Plasma amino acids in CT26 tumor-bearing BALB/c mice given 5-FU with or without BST204

BALB/c mice bearing subcutaneous CT26 colon carcinomas were left untreated or given the chemotherapy drug 5-fluorouracil (5-FU) alone or together with oral BST204, a fermented ginseng extract studied as a remedy for chemotherapy-related fatigue and cachexia; untreated mice without tumors served as reference. Plasma was collected on day 11 and amino acids and biogenic amines were quantified by targeted LC-MS/MS after phenylisothiocyanate derivatization.

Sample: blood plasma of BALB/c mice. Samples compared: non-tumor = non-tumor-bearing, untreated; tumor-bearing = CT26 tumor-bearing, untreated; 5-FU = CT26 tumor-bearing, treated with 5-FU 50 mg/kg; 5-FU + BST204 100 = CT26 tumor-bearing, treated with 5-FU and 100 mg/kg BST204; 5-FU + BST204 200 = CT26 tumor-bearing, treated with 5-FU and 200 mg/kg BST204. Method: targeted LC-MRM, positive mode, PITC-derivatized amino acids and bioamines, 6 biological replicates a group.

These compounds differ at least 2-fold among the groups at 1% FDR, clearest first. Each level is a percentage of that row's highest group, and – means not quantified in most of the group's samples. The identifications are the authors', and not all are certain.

4-Hydroxyproline: non-tumor = 88, tumor-bearing = 100, 5-FU = 38, 5-FU + BST204 100 = 79, 5-FU + BST204 200 = 73; Tyrosine: non-tumor = 100, tumor-bearing = 52, 5-FU = 62, 5-FU + BST204 100 = 41, 5-FU + BST204 200 = 45; Aspartic acid: non-tumor = 43, tumor-bearing = 100, 5-FU = 86, 5-FU + BST204 100 = 63, 5-FU + BST204 200 = 74; Histamine: non-tumor = 69, tumor-bearing = 65, 5-FU = 100, 5-FU + BST204 100 = 45, 5-FU + BST204 200 = 61; Glycine: non-tumor = 87, tumor-bearing = 100, 5-FU = 72, 5-FU + BST204 100 = 43, 5-FU + BST204 200 = 74.

Hydroxyproline was lowest in mice given 5-FU alone, and tyrosine was highest in mice without tumors.